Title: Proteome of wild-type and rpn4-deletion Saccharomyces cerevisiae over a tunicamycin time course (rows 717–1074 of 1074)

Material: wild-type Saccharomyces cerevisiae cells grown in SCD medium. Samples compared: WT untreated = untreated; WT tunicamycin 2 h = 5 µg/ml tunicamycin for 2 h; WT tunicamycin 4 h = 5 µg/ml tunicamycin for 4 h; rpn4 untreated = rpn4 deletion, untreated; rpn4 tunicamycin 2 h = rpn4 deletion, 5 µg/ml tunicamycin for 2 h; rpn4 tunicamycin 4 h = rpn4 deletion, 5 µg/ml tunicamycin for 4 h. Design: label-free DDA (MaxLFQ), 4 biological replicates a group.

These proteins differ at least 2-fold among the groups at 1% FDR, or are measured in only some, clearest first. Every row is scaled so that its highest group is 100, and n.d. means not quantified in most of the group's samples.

Gene	Protein id	Protein	WT untreated	WT tunicamycin 2 h	WT tunicamycin 4 h	rpn4 untreated	rpn4 tunicamycin 2 h	rpn4 tunicamycin 4 h
YNL320W	P42840	Uncharacterized membrane protein YNL320W	44	28	100	57	51	90
IDP2	P41939	Isocitrate dehydrogenase [NADP] cytoplasmic	50	45	100	40	34	75
YOR020W-A	Q3E824	Uncharacterized protein YOR020W-A	32	37	100	33	26	54
PCT1	P13259	Choline-phosphate cytidylyltransferase	88	100	31	56	57	39
PRE3	P38624	Proteasome subunit beta type-1	76	87	100	50	52	61
DOT6	P40059	Transcriptional regulatory protein DOT6	88	88	30	100	87	29
NMA2	P53204	Nicotinamide/nicotinic acid mononucleotide adenylyltransferase 2	47	60	100	39	57	84
RPL36B	O14455	Large ribosomal subunit protein eL36B	93	100	60	78	82	23
RPS8B/RPS8A	P0CX40	Small ribosomal subunit protein eS8B	96	100	63	67	72	40
TPO1	Q07824	Polyamine transporter 1	88	61	18	100	80	49
SAM3	Q08986	S-adenosylmethionine permease SAM3	100	86	43	60	64	45
AIM14	P53109	Probable metalloreductase AIM14	43	49	100	51	60	91
RPS4B/RPS4A	P0CX36	Small ribosomal subunit protein eS4B	100	92	53	75	68	47
TRM11	Q12463	tRNA (guanine(10)-N(2))-methyltransferase	100	86	47	70	66	43
APA2	P22108	Diadenosine 5',5'''-P1,P4-tetraphosphate phosphorylase 2	33	41	100	67	72	81
RAV1	P47104	Regulator of V-ATPase in vacuolar membrane protein 1	40	45	100	42	55	76
SIS1	P25294	Protein SIS1	45	52	50	96	100	69
UTP6	Q02354	U3 small nucleolar RNA-associated protein 6	100	81	47	77	63	47
MPD2	Q99316	Protein disulfide isomerase MPD2	48	50	100	44	58	79
FRE1	P32791	Ferric/cupric reductase transmembrane component 1	100	69	26	99	84	42
RPL34A/RPL34B	P87262	Large ribosomal subunit protein eL34A	100	98	54	65	67	42
MAK21	Q12176	Ribosome biogenesis protein MAK21	100	86	44	70	56	47
PPM2	Q08282	tRNA wybutosine-synthesizing protein 4	100	85	33	64	44	25
FSH1	P38777	Family of serine hydrolases 1	82	74	46	100	87	56
DLD3	P39976	D-2-hydroxyglutarate--pyruvate transhydrogenase DLD3	66	73	44	100	98	73
IML2	P47031	Inclusion body clearance protein IML2	36	37	100	68	74	95
YBR071W	P38243	Uncharacterized protein YBR071W	n.d.	31	77	33	53	100
RPS1A	P33442	Small ribosomal subunit protein eS1A	100	93	52	72	69	41
RRD2	Q12461	Serine/threonine-protein phosphatase 2A activator 2	45	50	96	67	80	100
RCM1	P53972	25S rRNA (cytosine(2278)-C(5))-methyltransferase	100	88	53	86	69	39
SSD1	P24276	Protein SSD1	56	66	48	100	96	80
HMT1	P38074	Protein arginine N-methyltransferase 1	100	81	49	89	75	56
ATG20	Q07528	Autophagy-related protein 20	29	41	95	59	57	100
TIP41	Q12199	Type 2A phosphatase activator TIP41	45	46	100	57	65	97
RPF2	P36160	Ribosome biogenesis protein RPF2	100	85	50	80	68	49
OSH6	Q02201	Oxysterol-binding protein homolog 6	43	52	94	68	71	100
NHP2	P32495	H/ACA ribonucleoprotein complex subunit NHP2	100	87	50	78	64	41
COQ3	P27680	Ubiquinone biosynthesis O-methyltransferase, mitochondrial	40	42	81	61	73	100
NTA1	P40354	Protein N-terminal amidase	38	54	84	70	71	100
MCT1	Q12283	Malonyl CoA-acyl carrier protein transacylase, mitochondrial	48	52	92	83	83	100
RPL43B/RPL43A	P0CX26	Large ribosomal subunit protein eL43B	100	86	54	66	65	41
OSW7	P43611	Outer spore wall protein 7	42	50	100	58	57	84
OPI10	Q08202	Protein OPI10	20	23	92	72	73	100
RPS28A/RPS28B	Q3E7X9	Small ribosomal subunit protein eS28A	100	90	49	81	64	43
FAR8	Q05040	Factor arrest protein 8	46	60	100	58	63	91
YCR016W	P25617	Uncharacterized protein YCR016W	100	82	48	67	62	41
ECM16	Q04217	Probable ATP-dependent RNA helicase DHR1	100	88	49	74	60	47
GPM3	Q12326	Phosphoglycerate mutase 3	97	81	n.d.	100	92	25
TEM1	P38987	Protein TEM1	71	72	30	100	75	71
RPL28	P02406	Large ribosomal subunit protein uL15	91	100	61	70	66	42
MRH1	Q12117	Protein MRH1	85	69	43	98	100	68
NOP14	Q99207	Nucleolar complex protein 14	100	82	41	68	61	47
UTP25	P40498	U3 small nucleolar RNA-associated protein 25	100	91	54	76	64	47
SCW4	P53334	Probable family 17 glucosidase SCW4	33	42	56	39	70	100
DBF2	P22204	Cell cycle protein kinase DBF2	75	65	46	100	99	72
MRX3	P38172	MIOREX complex component 3	37	41	100	46	40	81
GPT2	P36148	Glycerol-3-phosphate O-acyltransferase 2	27	27	62	46	37	100
SHY1	P53266	Cytochrome oxidase assembly protein SHY1	29	58	78	74	74	100
YBL086C	P38177	Uncharacterized protein YBL086C	46	47	34	64	92	100
YEH1	Q07804	Sterol esterase 1	38	29	n.d.	100	71	44
MSD1	P15179	Aspartate--tRNA ligase, mitochondrial	39	52	32	69	61	100
YTA7	P40340	ATPase histone chaperone YTA7	33	50	69	45	58	100
NOP16	P40007	Nucleolar protein 16	100	94	47	74	59	42
CAK1	P43568	Serine/threonine-protein kinase CAK1	26	54	100	36	51	69
YGR237C	P50089	Uncharacterized protein YGR237C	n.d.	25	75	33	46	100
PRE8	P23639	Proteasome subunit alpha type-2	76	79	100	50	55	68
MAK5	P38112	ATP-dependent RNA helicase MAK5	100	95	56	69	53	49
YPI1	P43587	Type 1 phosphatases regulator YPI1	60	76	100	36	45	63
YMR102C	Q03177	WD repeat-containing protein YMR102C	36	36	61	54	100	92
FPR4	Q06205	FK506-binding protein 4	100	98	52	66	52	43
CYK3	Q07533	Cytokinesis protein 3	100	63	31	76	77	47
TYW1	Q08960	S-adenosyl-L-methionine-dependent tRNA 4-demethylwyosine synthase	98	96	48	100	89	60
TY2B-DR1	Q12472	Transposon Ty2-DR1 Gag-Pol polyprotein	n.d.	100	n.d.	71	88	26
TOM20	P35180	Mitochondrial import receptor subunit TOM20	84	71	46	100	87	62
MXR2	P25566	Peptide methionine sulfoxide reductase 2	40	43	100	58	61	79
ECM30	Q06673	Protein ECM30	27	68	73	52	45	100
ATF2	P53296	Alcohol O-acetyltransferase 2	100	89	41	96	76	38
TY1A-PR1/TY1A-A/TY1A-DR4/…	P0CX58	Transposon Ty1-PR1 Gag polyprotein	56	51	33	84	100	54
PEX30	Q06169	Peroxisomal membrane protein PEX30	35	35	100	47	46	86
URA1	P28272	Dihydroorotate dehydrogenase (fumarate)	100	84	45	68	68	48
OXR1	Q08952	Oxidation resistance protein 1	22	37	77	56	71	100
RRP17	Q04031	Ribosomal RNA-processing protein 17	100	87	46	79	71	46
IGO1	P53897	mRNA stability protein IGO1	43	52	100	53	76	93
DAP2	P18962	Dipeptidyl aminopeptidase B	38	55	87	64	68	100
NPL4	P33755	Nuclear protein localization protein 4	48	55	100	41	37	62
DAS2	Q12084	Putative uridine kinase DAS2	100	89	41	79	72	42
ICT1	Q12385	1-acylglycerol-3-phosphate O-acyltransferase ICT1	n.d.	72	42	45	100	52
RBA50	Q04418	RNA polymerase II-associated protein RBA50	100	84	39	63	63	34
PNS1	Q12412	Protein PNS1	38	40	74	38	72	100
MUK1	Q02866	Protein MUK1	36	39	100	40	40	72
NOC3	Q07896	Nucleolar complex-associated protein 3	100	88	56	61	53	39
RIO1	Q12196	Serine/threonine-protein kinase RIO1	100	72	29	52	38	26
FRK1	Q03002	Fatty acyl-CoA synthetase and RNA processing-associated kinase 1	50	21	52	89	100	66
ETT1	Q08421	Enhancer of translation termination 1	100	87	49	86	73	60
GYP5	Q12344	GTPase-activating protein GYP5	33	50	100	53	57	75
NCE102	Q12207	Non-classical export protein 2	65	77	32	72	100	42
PPA2	P28239	Inorganic pyrophosphatase, mitochondrial	70	61	49	100	97	90
TY1B-H	O13535	Transposon Ty1-H Gag-Pol polyprotein	42	33	n.d.	100	56	n.d.
FMP40	Q08968	Protein adenylyltransferase SelO, mitochondrial	n.d.	n.d.	100	25	27	61
PSF2	P40359	DNA replication complex GINS protein PSF2	78	48	38	100	89	46
CCW12	Q12127	Covalently-linked cell wall protein 12	100	49	40	95	73	39
RPS22B/RPS22A	Q3E7Y3	Small ribosomal subunit protein uS8B	100	86	54	78	69	45
BET4	Q00618	Geranylgeranyl transferase type-2 subunit alpha	45	60	100	42	46	75
RAM1	P22007	Protein farnesyltransferase subunit beta	100	87	33	85	88	49
PPN2	P40152	Zinc-dependent endopolyphosphatase	25	30	100	33	33	80
SBA1	P28707	Co-chaperone protein SBA1	65	70	100	47	53	76
GAS3	Q03655	Probable 1,3-beta-glucanosyltransferase GAS3	100	72	75	57	49	61
STB3	Q12427	Protein STB3	47	66	100	61	79	98
MET5	P47169	Sulfite reductase [NADPH] subunit beta	41	52	54	100	95	86
YLR225C	Q05948	Uncharacterized SVF1-like protein YLR225C	44	48	100	66	68	97
NAR1	P23503	Cytosolic Fe-S cluster assembly factor NAR1	100	81	39	78	63	40
BUD23	P25627	18S rRNA (guanine(1575)-N(7))-methyltransferase	100	65	30	74	47	29
CYT2	Q00873	Holocytochrome-c1 synthase	47	51	43	98	100	92
HNM1	P19807	Choline transporter	84	100	42	54	62	29
TRM13	Q12383	tRNA:m(4)X modification enzyme TRM13	100	75	49	78	58	37
TRX2	P22803	Thioredoxin-2	45	55	100	51	58	86
CWP1	P28319	Cell wall protein CWP1	43	100	36	52	66	33
UTH1	P36135	Probable secreted beta-glucosidase UTH1	44	55	63	63	70	100
YOR022C	Q12204	Probable phospholipase YOR022C, mitochondrial	33	47	100	40	39	65
MDL2	P33311	ATP-dependent permease MDL2, mitochondrial	45	47	100	59	61	83
UTP11	P34247	U3 small nucleolar RNA-associated protein 11	98	100	52	99	70	32
COQ11	Q05892	MIOREX complex component 2	37	36	100	42	46	77
RPL32	P38061	Large ribosomal subunit protein eL32	99	100	59	70	62	48
HHO1	P53551	Histone H1	100	86	48	73	84	49
UTP18	P40362	U3 small nucleolar RNA-associated protein 18	100	81	32	63	45	35
DSE4	P53753	Glucan endo-1,3-beta-D-glucosidase 1	100	93	48	72	91	65
SLM1	P40485	Phosphatidylinositol 4,5-bisphosphate-binding protein SLM1	50	58	100	60	66	95
ADH5	P38113	Alcohol dehydrogenase 5	100	85	45	85	92	63
SUB1	P54000	RNA polymerase II transcriptional coactivator SUB1	42	46	100	46	52	80
JSN1	P47135	Protein JSN1	48	53	88	74	71	100
SAM4	Q08985	Homocysteine S-methyltransferase 2	100	88	50	77	77	50
TES1	P41903	Peroxisomal acyl-coenzyme A thioester hydrolase 1	36	43	100	52	67	80
CMC1	P36064	COX assembly mitochondrial protein	62	66	45	100	99	61
TSR2	Q06672	Pre-rRNA-processing protein TSR2	100	86	41	69	64	40
KRI1	P42846	Protein KRI1	100	89	46	73	63	60
SLF1	Q12034	Protein SLF1	100	84	81	49	45	38
RPS29A	P41057	Small ribosomal subunit protein uS14A	100	93	56	62	59	36
NOP6	Q07623	Nucleolar protein 6	100	100	45	88	80	52
PPT1	P53043	Serine/threonine-protein phosphatase T	100	85	48	77	71	46
RIM20	Q12033	pH-response regulator protein palA/RIM20	42	53	100	63	64	97
NOP10	Q6Q547	H/ACA ribonucleoprotein complex subunit NOP10	100	86	47	78	71	42
YLR149C	Q99296	Uncharacterized protein YLR149C	n.d.	n.d.	58	n.d.	31	100
YMR310C	Q04867	Putative methyltransferase YMR310C	100	74	44	54	40	29
VPS30	Q02948	Vacuolar protein sorting-associated protein 30	100	84	54	72	73	23
GAR1	P28007	H/ACA ribonucleoprotein complex subunit GAR1	100	88	55	64	56	35
ERJ5	P43613	ER-localized J domain-containing protein 5	48	70	100	54	70	100
RPC37	P36121	DNA-directed RNA polymerase III subunit RPC5	100	80	50	75	75	54
JJJ3	P47138	Diphthamide biosynthesis protein 4	100	67	34	87	71	44
ENA2/ENA5	Q01896	Sodium/potassium exporting P-type ATPase 2	69	100	41	60	66	48
MUP1	P50276	High-affinity methionine permease	35	100	54	43	56	47
ACE2	P21192	Metallothionein expression activator	23	36	28	51	100	42
NOP8	Q08287	60S ribosome subunit biogenesis protein NOP8	100	84	48	71	56	45
RAD51	P25454	DNA repair protein RAD51	100	90	39	93	99	65
TY2B-OR1	Q12113	Transposon Ty2-OR1 Gag-Pol polyprotein	n.d.	78	40	79	100	53
MGS1	P40151	DNA-dependent ATPase MGS1	47	28	100	37	27	91
RPA34	P47006	DNA-directed RNA polymerase I subunit RPA34	100	80	52	72	67	49
FYV7	Q12247	rRNA-processing protein FYV7	100	75	41	70	61	n.d.
REP1	P03871	Partitioning protein REP1	75	100	84	36	35	29
AST2	P39945	Protein AST2	35	38	100	50	62	86
MFB1	Q04922	Mitochondrial F-box protein MFB1	46	42	45	100	74	34
ZRT2	Q12436	Zinc-regulated transporter 2	100	79	n.d.	30	60	55
MRPL13	Q02204	Large ribosomal subunit protein mL50	82	80	49	100	100	65
ASK10	P48361	Activator of SKN7 protein 10	49	61	100	58	71	94
RPP1	P38786	Ribonuclease P/MRP protein subunit RPP1	100	81	51	80	58	40
CSC1	Q06538	Calcium permeable stress-gated cation channel 1	34	40	90	44	57	100
YPR003C	P53394	Putative sulfate transporter YPR003C	37	52	87	68	75	100
NAS2	P40555	Probable 26S proteasome regulatory subunit p27	35	28	100	44	59	92
NUR1	Q12066	Nuclear rim protein 1	n.d.	n.d.	54	n.d.	32	100
YML119W	Q03208	Uncharacterized protein YML119W	91	64	n.d.	100	71	35
EFM4	P40516	Protein-lysine N-methyltransferase EFM4	100	89	29	77	67	32
RPS29B	P41058	Small ribosomal subunit protein uS14B	93	100	55	71	70	45
STR3	P53101	Cystathionine beta-lyase	41	60	43	35	40	100
MKC7	P53379	Aspartic proteinase MKC7	100	90	58	69	75	46
TMN2	Q04562	Transmembrane 9 superfamily member 2	42	55	100	45	51	77
PET112	P33893	Glutamyl-tRNA(Gln) amidotransferase subunit B, mitochondrial	37	37	73	67	100	94
YDR415C	Q04033	Probable aminopeptidase YDR415C	24	37	100	39	53	77
YGR021W	P53212	Probable transcriptional regulatory protein HAH1	53	46	49	89	100	91
DIM1	P41819	Dimethyladenosine transferase	98	100	47	87	80	50
YML082W	Q04533	Putative cystathionine gamma-synthase YML082W	100	85	55	79	67	44
MUM2	P38236	Protein MUM2	100	97	46	96	89	79
ARA2	Q04212	D-arabinose 1-dehydrogenase	39	46	100	51	51	88
BMT6	Q12291	25S rRNA (uridine(2843)-N(3))-methyltransferase	100	83	45	95	65	36
GEM1	P39722	Mitochondrial Rho GTPase 1	32	44	84	48	65	100
TPO2	P53283	Polyamine transporter 2	n.d.	29	n.d.	100	87	71
APJ1	P53940	J domain-containing protein APJ1	25	39	n.d.	70	100	46
SNX41	Q04053	Sorting nexin-41	n.d.	100	44	n.d.	26	58
LRP1	P38801	Exosome complex protein LRP1	100	87	51	87	70	49
UMP1	P38293	Proteasome maturation factor UMP1	44	n.d.	97	100	94	67
SCO2	P38072	Protein SCO2, mitochondrial	28	37	64	56	75	100
RSA4	P25382	Ribosome assembly protein 4	100	82	45	72	52	40
FMP45	Q07651	SUR7 family protein FMP45	n.d.	n.d.	42	n.d.	38	100
RRP6	Q12149	Exosome complex exonuclease RRP6	100	81	53	74	61	48
FCF1	Q05498	rRNA-processing protein FCF1	100	84	37	95	68	34
SKG3	Q06315	Protein SKG3	47	49	89	45	41	100
FZF1	P32805	Zinc finger protein FZF1	76	69	100	43	55	60
NOP19	P53317	Nucleolar protein 19	100	71	n.d.	64	78	37
INH1	P01097	F(1)-ATPase inhibitor IF(1), mitochondrial	53	49	100	78	76	86
TY2B-C	P25384	Transposon Ty2-C Gag-Pol polyprotein	45	90	68	84	100	82
IQG1	Q12280	Ras GTPase-activating-like protein IQG1	n.d.	n.d.	n.d.	100	87	28
UTP5	Q04177	U3 small nucleolar RNA-associated protein 5	100	81	52	63	57	47
TNA1	P53322	High-affinity nicotinic acid transporter	100	89	60	75	75	43
INM2	Q05533	Inositol monophosphatase 2	44	42	74	100	86	92
TAP42	Q04372	Type 2A phosphatase-associated protein 42	40	64	86	46	62	100
IZH1	Q03419	ADIPOR-like receptor IZH1	57	40	n.d.	100	71	n.d.
PEX1	P24004	Peroxisomal ATPase PEX1	47	66	100	66	67	85
NNF1	P47149	Kinetochore-associated protein NNF1	100	79	46	98	83	57
HUL5	P53119	E3 ubiquitin-protein ligase HUL5	76	70	100	23	64	92
CMS1	Q07897	Protein CMS1	100	83	53	77	68	48
STV1	P37296	V-type proton ATPase subunit a, Golgi isoform	38	54	91	62	73	100
EBP2	P36049	rRNA-processing protein EBP2	100	86	56	80	62	48
VTS1	Q08831	RNA-binding protein VTS1	100	84	46	57	60	39
PNG1	Q02890	Peptide-N(4)-(N-acetyl-beta-glucosaminyl)asparagine amidase	45	50	96	58	68	100
BRL1	P38770	Nucleus export protein BRL1	100	70	37	60	60	36
KHA1	P40309	K(+)/H(+) antiporter 1	38	75	100	69	76	88
RQT4	P36119	RQC trigger complex subunit RQT4	74	50	100	39	82	99
PET127	P32606	Putative mitochondrial translation system component PET127	61	100	43	40	41	33
HPM1	P40481	Histidine protein methyltransferase 1	100	84	49	88	72	55
VBA4	Q04602	Vacuolar basic amino acid transporter 4	100	90	42	62	53	42
UTP30	P36144	Ribosome biogenesis protein UTP30	100	65	39	47	52	27
MVP1	P40959	Sorting nexin MVP1	78	77	100	49	59	86
NMD2	P38798	Nonsense-mediated mRNA decay protein 2	89	100	99	61	38	99
RAF1	Q06891	Trans-acting factor D	74	100	80	59	63	48
LOC1	P43586	60S ribosomal subunit assembly/export protein LOC1	90	100	62	46	61	33
CYC3	P06182	Holocytochrome-c synthase	36	40	47	92	100	71
AVT6	P40074	Vacuolar amino acid transporter 6	32	n.d.	92	48	57	100
UBX5	Q06682	UBX domain-containing protein 5	57	71	90	48	47	100
POP1	P41812	Ribonucleases P/MRP protein subunit POP1	100	89	79	69	60	30
RPL21B	Q12672	Large ribosomal subunit protein eL21B	100	91	58	92	67	44
PLB2	Q03674	Lysophospholipase 2	100	66	42	n.d.	48	n.d.
TDA2	P40045	Topoisomerase I damage affected protein 2	50	37	85	51	53	100
VAC14	Q06708	Vacuole morphology and inheritance protein 14	49	58	100	65	71	89
COA4	Q05809	Cytochrome oxidase assembly factor 4	44	47	56	100	84	84
PRM5	P40476	Pheromone-regulated membrane protein 5	n.d.	100	53	33	40	50
SCW11	P53189	Probable family 17 glucosidase SCW11	60	100	47	33	64	53
SOK1	P40317	Protein SOK1	54	35	84	88	85	100
NAT5	Q08689	N-alpha-acetyltransferase NAT5	90	100	37	78	77	66
ISU1	Q03020	Iron sulfur cluster assembly protein 1, mitochondrial	68	55	42	85	100	56
DDI1	P40087	DNA damage-inducible protein 1	57	62	100	44	44	61
RPC34	P32910	DNA-directed RNA polymerase III subunit RPC6	100	87	51	91	77	45
CAD1	P24813	AP-1-like transcription factor YAP2	54	49	54	77	100	99
GPX2	P38143	Glutathione peroxidase-like peroxiredoxin 2	72	100	76	44	52	50
EKI1	Q03764	Ethanolamine kinase	93	100	46	78	85	46
NGK1	Q06204	N-acetylglucosamine kinase	n.d.	34	75	44	57	100
RPL37B	P51402	Large ribosomal subunit protein eL37B	69	100	55	32	66	37
HAP2	P06774	Transcriptional activator HAP2	91	76	56	86	100	43
ORM1	P53224	Protein ORM1	100	93	50	61	71	40
PKH1	Q03407	Serine/threonine-protein kinase PKH1	39	31	80	43	58	100
VPS15	P22219	Serine/threonine-protein kinase VPS15	38	39	100	52	61	70
MPC1	P53157	Mitochondrial pyruvate carrier 1	35	47	95	56	68	100
YMC2	P38087	Carrier protein YMC2, mitochondrial	100	87	48	85	70	47
PSK1	P31374	Serine/threonine-protein kinase PSK1	29	43	93	65	66	100
MBA1	P38300	Inner membrane mitoribosome receptor MBA1, mitochondrial	74	42	76	90	100	98
FMN1	Q03778	Riboflavin kinase	49	54	100	50	53	73
BNI1	P41832	Protein BNI1	36	71	63	53	56	100
RPC17	P47076	DNA-directed RNA polymerase III subunit RPC9	100	81	49	60	55	44
SRL3	P36167	Protein SRL3	n.d.	n.d.	100	31	n.d.	49
RIM11	P38615	Serine/threonine-protein kinase RIM11/MSD1	36	46	100	37	54	72
VIR1	P53185	Protein virilizer	36	53	32	100	83	94
FPK1	P53739	Flippase kinase 1	45	58	100	63	62	96
PIR3	Q03180	Cell wall mannoprotein PIR3	n.d.	n.d.	36	n.d.	35	100
PRP11	Q07350	Pre-mRNA-splicing factor PRP11	100	74	43	76	73	47
TPK1	P06244	cAMP-dependent protein kinase type 1	n.d.	34	100	58	61	94
VAC7	P53950	Vacuolar segregation protein 7	31	39	100	44	40	65
FYV8	P46949	Protein FYV8	61	38	100	65	66	84
PET54	P10834	Protein PET54	37	65	100	74	71	80
SRP102	P36057	Signal recognition particle receptor subunit beta	100	95	72	66	71	49
DFR1	P07807	Dihydrofolate reductase	42	50	100	45	51	94
RPA49	Q01080	DNA-directed RNA polymerase I subunit RPA49	100	81	50	91	67	47
YPL150W	Q12152	Putative serine/threonine-protein kinase YPL150W	37	44	100	42	53	76
TPO5	P36029	Polyamine transporter TPO5	50	64	100	52	61	89
SIR2	P06700	NAD-dependent histone deacetylase SIR2	90	100	43	80	69	56
JIP5	Q06214	WD repeat-containing protein JIP5	91	100	61	73	46	51
YKL100C	P34248	Probable intramembrane protease YKL100C	50	61	90	38	46	100
FMP25	Q08023	Protein FMP25, mitochondrial	46	73	100	89	79	93
SPC42	P36094	Spindle pole body component SPC42	100	96	49	69	77	50
EGT2	P42835	Protein EGT2	n.d.	100	42	n.d.	76	63
CYC7	P00045	Cytochrome c isoform 2	n.d.	n.d.	45	43	83	100
FUB1	P25659	Silencing boundary-establishment protein FUB1	38	50	100	56	63	76
RPL37A	P49166	Large ribosomal subunit protein eL37A	100	88	42	73	67	35
LEU2	P04173	3-isopropylmalate dehydrogenase	40	33	100	99	66	66
YOR1	P53049	Oligomycin resistance ATP-dependent permease YOR1	40	100	99	73	99	99
STE4	P18851	Guanine nucleotide-binding protein subunit beta	100	71	51	72	73	38
PEX5	P35056	Peroxisomal targeting signal receptor	74	66	38	86	100	79
BEM4	P39011	GTPase-GDP dissociation stimulator BEM4	49	54	100	63	63	81
IOC3	P43596	ISWI one complex protein 3	38	55	100	50	54	59
RPS23B/RPS23A	P0CX30	Small ribosomal subunit protein uS12B	96	100	65	70	51	39
PEP8	P40335	Carboxypeptidase Y-deficient protein 8	34	46	100	45	54	73
CBP4	P37267	Assembly factor CBP4	37	40	90	76	80	100
ORC3	P54790	Origin recognition complex subunit 3	75	100	38	70	61	52
RAD2	P07276	DNA repair protein RAD2	n.d.	58	100	46	65	76
COA6	Q3E846	Cytochrome c oxidase assembly factor 6	62	45	100	72	65	76
DHR2	P36009	Probable ATP-dependent RNA helicase DHR2	100	74	54	71	41	n.d.
RPS30B/RPS30A	P0CX34	Small ribosomal subunit protein eS30B	100	98	57	76	72	47
MGR3	Q04472	Mitochondrial inner membrane i-AAA protease supercomplex subunit MGR3	64	64	100	40	56	59
CTS1	P29029	Endochitinase	39	100	71	50	69	63
GIS1	Q03833	Transcriptional activator/repressor GIS1	75	67	89	37	58	100
GRX8	Q05926	Glutaredoxin-8	48	61	75	64	75	100
KTR7	P40504	Probable mannosyltransferase KTR7	100	67	63	88	52	46
RMD5	Q12508	E3 ubiquitin-protein ligase RMD5	n.d.	n.d.	96	39	43	100
RTT101	P47050	Cullin-8	38	62	86	71	71	100
VPS62	P53285	Vacuolar protein sorting-associated protein 62	45	46	100	47	52	81
ACF2	Q12168	Glucan endo-1,3-beta-D-glucosidase 2	45	66	100	77	79	99
CHO1	P08456	CDP-diacylglycerol--serine O-phosphatidyltransferase	94	84	48	95	100	75
MID2	P36027	Cell wall integrity sensor MID2	45	58	100	57	49	79
AIM2	P39721	Protein AIM2	49	54	94	70	67	100
HDA3	Q06623	HDA1 complex subunit 3	71	46	94	86	100	90
FUN19	P28003	SWIRM domain-containing protein FUN19	n.d.	n.d.	100	n.d.	n.d.	45
YPL191C	Q08930	Ubiquitin carboxyl-terminal hydrolase MIY1	n.d.	n.d.	100	47	56	58
VTC5	P38966	Vacuole transporter chaperone complex subunit 5	88	93	43	94	100	57
LRE1	P25579	Laminarase-resistance protein LRE1	48	n.d.	n.d.	95	100	100
RGC1	Q06108	Regulator of the glycerol channel 1	48	66	95	53	75	100
TLG1	Q03322	t-SNARE affecting a late Golgi compartment protein 1	48	54	97	67	63	100
KEX2	P13134	Kexin	51	63	100	n.d.	42	50
OPY2	Q06810	Protein OPY2	n.d.	72	95	49	69	100
GFD2	P25370	Good for full DBP5 activity protein 2	100	47	n.d.	60	n.d.	n.d.
ALY1	P36117	Arrestin-related trafficking adapter 6	66	65	47	90	78	100
SYF2	P53277	Pre-mRNA-splicing factor SYF2	100	86	49	89	80	69
ATG29	Q12092	Autophagy-related protein 29	n.d.	44	n.d.	n.d.	100	66
ARF2	P19146	ADP-ribosylation factor 2	40	55	97	77	76	100
BLM10	P43583	Proteasome activator BLM10	86	100	78	51	61	44
DSC3	Q12015	DSC E3 ubiquitin ligase complex subunit 3	n.d.	n.d.	90	n.d.	44	100
CUS1	Q02554	Cold sensitive U2 snRNA suppressor 1	74	100	92	42	47	55
AUR1	P36107	Inositol phosphorylceramide synthase catalytic subunit AUR1	100	79	58	88	66	49
PRY2	P36110	Protein PRY2	n.d.	56	100	n.d.	48	84
EMC3	P36039	ER membrane protein complex subunit 3	74	72	44	100	72	46
CAT5	P41735	5-demethoxyubiquinone hydroxylase, mitochondrial	52	49	100	64	75	94
ULI1	P43604	Unfolded protein response-inducible protein 1	n.d.	n.d.	100	n.d.	n.d.	51
YLR326W	Q06170	Uncharacterized membrane protein YLR326W	49	70	80	84	100	87
KCH1	P47114	Low affinity K(+) transporter 1	n.d.	n.d.	100	n.d.	41	59
YMR160W	Q03823	Uncharacterized protein YMR160W	n.d.	43	93	87	58	100
SCD5	P34758	Protein SCD5	64	46	57	59	64	100
MRM1	P25270	rRNA methyltransferase 1, mitochondrial	85	68	42	100	91	56
RXT3	Q07458	Transcriptional regulatory protein RXT3	58	77	49	100	97	50
YJR149W	P47177	Putative nitronate monooxygenase	n.d.	n.d.	100	48	n.d.	90
LPP1	Q04396	Lipid phosphate phosphatase 1	n.d.	47	100	n.d.	n.d.	73
CTP1	P38152	Tricarboxylate transport protein	100	86	n.d.	71	57	46
ISW2	Q08773	ISWI chromatin-remodeling complex ATPase ISW2	44	73	74	80	56	100
YGR122W	P53272	Uncharacterized protein YGR122W	61	63	100	49	57	83
CMC2	Q3E7A4	COX assembly mitochondrial protein 2	56	60	50	94	100	70
YGR026W	P53217	Uncharacterized membrane protein YGR026W	58	51	76	43	66	100
EMI1	Q04406	Early meiotic induction protein 1	67	58	50	80	100	71
YPR098C	Q06089	Uncharacterized mitochondrial outer membrane protein YPR098C	46	51	100	68	66	89
FAR3	P46671	Factor arrest protein 3	n.d.	n.d.	94	50	60	100
OMA1	P36163	Mitochondrial metalloendopeptidase OMA1	73	59	100	45	62	81
QRI7	P43122	tRNA N6-adenosine threonylcarbamoyltransferase, mitochondrial	49	57	100	64	89	96
MDM12	Q92328	Mitochondrial distribution and morphology protein 12	n.d.	50	100	74	78	99
UFD4	P33202	Ubiquitin fusion degradation protein 4	46	57	82	79	96	100
GIC2	Q06648	GTPase-interacting component 2	n.d.	45	n.d.	100	89	53
YAP1801	P38856	Clathrin coat assembly protein AP180A	48	47	100	59	66	82
TRM732	Q03496	tRNA (32-2'-O)-methyltransferase regulator TRM732	100	97	48	75	66	52
RTT106	P40161	Histone chaperone RTT106	100	100	75	66	46	71
PAP2	P53632	Poly(A) RNA polymerase protein 2	95	100	61	54	47	74
TCO89	Q08921	Target of rapamycin complex 1 subunit TCO89	49	69	100	53	57	99
TIF6	Q12522	Eukaryotic translation initiation factor 6	100	86	52	85	64	50
SMF1	P38925	Manganese transporter SMF1	n.d.	78	51	49	93	100
BCK1	Q01389	Serine/threonine-protein kinase BCK1/SLK1/SSP31	100	n.d.	49	78	68	52
YSP3	P25036	Subtilisin-like protease 3	n.d.	n.d.	100	n.d.	n.d.	80
APL3	P38065	AP-2 complex subunit alpha	n.d.	n.d.	n.d.	70	100	n.d.